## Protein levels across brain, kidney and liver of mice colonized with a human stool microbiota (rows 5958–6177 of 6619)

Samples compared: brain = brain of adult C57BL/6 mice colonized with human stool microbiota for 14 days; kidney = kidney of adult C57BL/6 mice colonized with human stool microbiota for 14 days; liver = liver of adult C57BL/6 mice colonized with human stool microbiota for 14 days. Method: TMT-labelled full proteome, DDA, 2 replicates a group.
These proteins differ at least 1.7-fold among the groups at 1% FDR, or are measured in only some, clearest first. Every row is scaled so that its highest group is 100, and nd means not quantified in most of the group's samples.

- Selenof — brain = 54, kidney = 66, liver = 100
- Tmem198 — brain = 100, kidney = 55, liver = 57
- Tyk2 — brain = 54, kidney = 83, liver = 100
- Jmy — brain = 100, kidney = 53, liver = 67
- Was — brain = 49, kidney = 76, liver = 100
- Znf622 — brain = 54, kidney = 67, liver = 100
- Klhl11 — brain = 100, kidney = 54, liver = 60
- Sorl1 — brain = 100, kidney = 89, liver = 54
- Esrra — brain = 54, kidney = 100, liver = 89
- Arhgdib — brain = 54, kidney = 100, liver = 84
- Myadm — brain = 100, kidney = 47, liver = 37
- Cttn — brain = 100, kidney = 73, liver = 54
- Lto1 — brain = 55, kidney = 100, liver = 57
- Nes — brain = 55, kidney = 100, liver = 56
- Mtif3 — brain = 52, kidney = 100, liver = 80
- Rmdn3 — brain = 54, kidney = 64, liver = 100
- Cars1 — brain = 83, kidney = 54, liver = 100
- Tbc1d2 — brain = 54, kidney = 100, liver = 62
- Utp11 — brain = 54, kidney = 71, liver = 100
- Mob1b — brain = 55, kidney = 94, liver = 100
- Q149G0 (UPF0561 protein C2orf68 homolog) — brain = 53, kidney = 75, liver = 100
- Comtd1 — brain = 96, kidney = 100, liver = 52
- Prag1 — brain = 100, kidney = 67, liver = 52
- Ndufs7 — brain = 68, kidney = 100, liver = 54
- Ndufb10 — brain = 62, kidney = 100, liver = 53
- Npr1 — brain = 54, kidney = 100, liver = 83
- Sod2 — brain = 54, kidney = 100, liver = 67
- Sall2 — brain = 100, kidney = 66, liver = 54
- Mkrn1 — brain = 85, kidney = 100, liver = 54
- Q9D2X8 (Uncharacterized protein C8orf76 homolog) — brain = 63, kidney = 54, liver = 100
- Naa40 — brain = 54, kidney = 85, liver = 100
- Gkap1 — brain = 55, kidney = 100, liver = 61
- Auts2 — brain = 100, kidney = 77, liver = 53
- Cdkn1b — brain = 100, kidney = 57, liver = 54
- Nectin3 — brain = 60, kidney = 100, liver = 55
- Arfrp1 — brain = 54, kidney = 100, liver = 80
- Pno1 — brain = 54, kidney = 77, liver = 100
- Slc30a2 — brain = 44, kidney = 100, liver = 50
- Arap3 — brain = 55, kidney = 100, liver = 95
- Saraf — brain = 54, kidney = 76, liver = 100
- Gcn1 — brain = 54, kidney = 78, liver = 100
- Ak6 — brain = 55, kidney = 100, liver = 93
- Eif2b2 — brain = 55, kidney = 62, liver = 100
- Adat1 — brain = 55, kidney = 62, liver = 100
- Jmjd8 — brain = 55, kidney = 97, liver = 100
- Mef2a — brain = 100, kidney = 64, liver = 54
- Ndufb8 — brain = 66, kidney = 100, liver = 54
- Pcdhb17 — brain = 100, kidney = 56, liver = 55
- Rab9a — brain = 55, kidney = 59, liver = 100
- Eif3e — brain = 54, kidney = 78, liver = 100
- P01843 (Ig lambda-1 chain C region) — brain = 45, kidney = 92, liver = 100
- Efemp2 — brain = 74, kidney = 100, liver = 54
- Thoc6 — brain = 54, kidney = 68, liver = 100
- Ccdc120 — brain = 100, kidney = 70, liver = 54
- Ndufs8 — brain = 65, kidney = 100, liver = 54
- Loxl3 — brain = 52, kidney = 86, liver = 100
- Usp5 — brain = 100, kidney = 55, liver = 57
- Dst — brain = 100, kidney = 66, liver = 54
- Gpr151 — brain = 100, kidney = 48, liver = 52
- Dgcr2 — brain = 100, kidney = 49, liver = 77
- Ppfibp1 — brain = 55, kidney = 100, liver = 98
- Eif2ak1 — brain = 55, kidney = 94, liver = 100
- C1d — brain = 100, kidney = 44, liver = 67
- Slc39a9 — brain = 55, kidney = 100, liver = 83
- Msrb2 — brain = 67, kidney = 100, liver = 54
- Nectin2 — brain = 54, kidney = 76, liver = 100
- Ccdc25 — brain = 55, kidney = 57, liver = 100
- Ddb2 — brain = 55, kidney = 84, liver = 100
- Fus — brain = 100, kidney = 61, liver = 55
- Mroh1 — brain = 54, kidney = 100, liver = 73
- Arf5 — brain = 100, kidney = 54, liver = 69
- Macrod1 — brain = 49, kidney = 67, liver = 100
- Phldb1 — brain = 100, kidney = 84, liver = 55
- Asb6 — brain = 77, kidney = 54, liver = 100
- Pdxk — brain = 100, kidney = 55, liver = 63
- Btbd3 — brain = 100, kidney = 58, liver = 51
- Tatdn1 — brain = 55, kidney = 94, liver = 100
- Lifr — brain = 54, kidney = 73, liver = 100
- Cthrc1 — brain = 100, kidney = 46, liver = 93
- Gdpd3 — brain = 55, kidney = 100, liver = 98
- Stn1 — brain = 100, kidney = 64, liver = 55
- Sos1 — brain = 100, kidney = 55, liver = 66
- Gprc5a — brain = 100, kidney = 81, liver = 55
- Gp5 — brain = 52, kidney = 100, liver = 97
- Paics — brain = 55, kidney = 100, liver = 81
- Phb2 — brain = 55, kidney = 82, liver = 100
- Synrg — brain = 100, kidney = 82, liver = 55
- Nomo1 — brain = 55, kidney = 100, liver = 91
- Trmt2a — brain = 55, kidney = 82, liver = 100
- Paat — brain = 100, kidney = 60, liver = 55
- Atp7b — brain = 55, kidney = 52, liver = 100
- Pik3c3 — brain = 100, kidney = 55, liver = 59
- Aig1 — brain = 100, kidney = 69, liver = 52
- Eif1ax — brain = 55, kidney = 67, liver = 100
- Rdh12 — brain = 100, kidney = 58, liver = 48
- Fhip1b — brain = 97, kidney = 100, liver = 55
- Cbx3 — brain = 100, kidney = 60, liver = 55
- Rce1 — brain = 55, kidney = 100, liver = 92
- Pym1 — brain = 55, kidney = 60, liver = 100
- Mipep — brain = 54, kidney = 100, liver = 87
- Alkbh7 — brain = 55, kidney = 84, liver = 100
- Tubgcp2 — brain = 100, kidney = 55, liver = 65
- Cdh12 — brain = 100, kidney = 55, liver = 79
- Eipr1 — brain = 100, kidney = 71, liver = 55
- Ino80b — brain = 100, kidney = 54, liver = 62
- Enpp1 — brain = 55, kidney = 68, liver = 100
- Dus1l — brain = 55, kidney = 71, liver = 100
- Slc25a33 — brain = 100, kidney = 55, liver = 80
- Prob1 — brain = 55, kidney = 100, liver = 82
- Rhobtb1 — brain = 48, kidney = 89, liver = 100
- Igfbp5 — brain = 85, kidney = 100, liver = 49
- Fgd6 — brain = 67, kidney = 55, liver = 100
- Mrps17 — brain = 55, kidney = 100, liver = 94
- Serf2 — brain = 56, kidney = 96, liver = 100
- Vwf — brain = 55, kidney = 77, liver = 100
- Rab22a — brain = 100, kidney = 67, liver = 55
- Ecsit — brain = 43, kidney = 100, liver = 64
- Arl2bp — brain = 100, kidney = 67, liver = 55
- Caprin1 — brain = 55, kidney = 82, liver = 100
- Pomk — brain = 100, kidney = 67, liver = 55
- Ddx60 — brain = 100, kidney = 48, liver = 52
- P2rx4 — brain = 47, kidney = 100, liver = 83
- Dipk2a — brain = 54, kidney = 53, liver = 100
- Stat5b — brain = 55, kidney = 63, liver = 100
- Arpc3 — brain = 100, kidney = 58, liver = 56
- Chchd2l — brain = 46, kidney = 85, liver = 100
- Dnaja3 — brain = 55, kidney = 100, liver = 90
- Mex3d — brain = 100, kidney = 60, liver = 55
- Pfdn5 — brain = 100, kidney = 69, liver = 55
- C1ra — brain = 55, kidney = 80, liver = 100
- Try10 — brain = 42, kidney = 47, liver = 100
- Pkn2 — brain = 55, kidney = 100, liver = 79
- Cntn5 — brain = 100, kidney = 54, liver = 61
- Pfdn1 — brain = 100, kidney = 73, liver = 55
- Hdac2 — brain = 100, kidney = 64, liver = 55
- Gale — brain = 54, kidney = 56, liver = 100
- Txndc16 — brain = 100, kidney = 61, liver = 55
- Nup50 — brain = 55, kidney = 100, liver = 93
- Gmppb — brain = 56, kidney = 58, liver = 100
- Akr1e2 — brain = 54, kidney = 100, liver = 96
- Rab3gap1 — brain = 100, kidney = 62, liver = 55
- Vps45 — brain = 100, kidney = 64, liver = 55
- Bgn — brain = 55, kidney = 100, liver = 64
- Rbm5 — brain = 50, kidney = 90, liver = 100
- Larp4b — brain = 56, kidney = 100, liver = 95
- Rab35 — brain = 100, kidney = 55, liver = 64
- Ttc39a — brain = 85, kidney = 52, liver = 100
- Nek6 — brain = 63, kidney = 51, liver = 100
- Pard3 — brain = 55, kidney = 81, liver = 100
- Ctps2 — brain = 77, kidney = 100, liver = 55
- Cep78 — brain = 50, kidney = 57, liver = 100
- Fzr1 — brain = 86, kidney = 55, liver = 100
- Agpat5 — brain = 100, kidney = 59, liver = 56
- Ggnbp2 — brain = 55, kidney = 62, liver = 100
- Bmp2k — brain = 55, kidney = 100, liver = 89
- Clcc1 — brain = 55, kidney = 75, liver = 100
- Asb1 — brain = 100, kidney = 60, liver = 47
- Nars2 — brain = 55, kidney = 85, liver = 100
- Selenop — brain = 52, kidney = 100, liver = 98
- Plod3 — brain = 56, kidney = 95, liver = 100
- Mrps10 — brain = 55, kidney = 100, liver = 86
- Scn3a — brain = 100, kidney = 43, liver = 43
- Ulk2 — brain = 100, kidney = 55, liver = 69
- Ripor1 — brain = 100, kidney = 82, liver = 55
- Stk11 — brain = 100, kidney = 55, liver = 68
- Ift57 — brain = 100, kidney = 86, liver = 55
- Yipf5 — brain = 55, kidney = 76, liver = 100
- Mdh2 — brain = 100, kidney = 99, liver = 56
- Zc3h15 — brain = 55, kidney = 71, liver = 100
- Iars1 — brain = 55, kidney = 68, liver = 100
- Wdr19 — brain = 100, kidney = 74, liver = 55
- Folr2 — brain = 48, kidney = 53, liver = 100
- Pkhd1 — brain = 55, kidney = 100, liver = 64
- Rab11a — brain = 84, kidney = 100, liver = 55
- H1-2 — brain = 55, kidney = 100, liver = 60
- Cux1 — brain = 55, kidney = 100, liver = 69
- Mtres1 — brain = 77, kidney = 100, liver = 55
- Prpsap1 — brain = 72, kidney = 55, liver = 100
- Sox13 — brain = 100, kidney = 80, liver = 55
- Mrpl3 — brain = 56, kidney = 100, liver = 88
- Psmd10 — brain = 55, kidney = 100, liver = 87
- Lnpep — brain = 100, kidney = 94, liver = 56
- B4galt7 — brain = 55, kidney = 65, liver = 100
- Moxd1 — brain = 91, kidney = 40, liver = 100
- Aplp2 — brain = 100, kidney = 60, liver = 56
- Sgsm2 — brain = 100, kidney = 56, liver = 59
- Ddx51 — brain = 56, kidney = 63, liver = 100
- Gca — brain = 76, kidney = 100, liver = 55
- Smarcal1 — brain = 100, kidney = 60, liver = 56
- Psma7 — brain = 58, kidney = 56, liver = 100
- Slc30a6 — brain = 52, kidney = 91, liver = 100
- Gnai3 — brain = 58, kidney = 100, liver = 56
- Phtf2 — brain = 56, kidney = 88, liver = 100
- Nudt1 — brain = 53, kidney = 53, liver = 100
- Immt — brain = 73, kidney = 100, liver = 55
- Rras2 — brain = 91, kidney = 100, liver = 56
- Trappc13 — brain = 100, kidney = 61, liver = 56
- Flrt1 — brain = 100, kidney = 56, liver = 60
- Eif3m — brain = 55, kidney = 74, liver = 100
- Igfbp2 — brain = 46, kidney = 74, liver = 100
- Antkmt — brain = 68, kidney = 100, liver = 55
- Gorasp1 — brain = 55, kidney = 82, liver = 100
- Dennd2d — brain = 51, kidney = 87, liver = 100
- Nudt4 — brain = 55, kidney = 100, liver = 68
- Mybpc1 — brain = 100, kidney = 47, liver = 57
- Tie1 — brain = 52, kidney = 100, liver = 83
- Tesk2 — brain = 49, kidney = 79, liver = 100
- Mmp19 — brain = 45, kidney = 100, liver = 75
- Eml6 — brain = 100, kidney = 64, liver = 51
- Ndufa6 — brain = 66, kidney = 100, liver = 56
- Eloa — brain = 56, kidney = 63, liver = 100
- Arpc4 — brain = 100, kidney = 59, liver = 56
- Ptgis — brain = 60, kidney = 100, liver = 56
- Ndufs3 — brain = 60, kidney = 100, liver = 56
- Arsb — brain = 57, kidney = 100, liver = 56
- Ccl9 — brain = 54, kidney = 98, liver = 100
- Zfyve1 — brain = 100, kidney = 56, liver = 92
- Lpgat1 — brain = 94, kidney = 56, liver = 100
- Cul2 — brain = 100, kidney = 55, liver = 81
- Eif4h — brain = 100, kidney = 55, liver = 70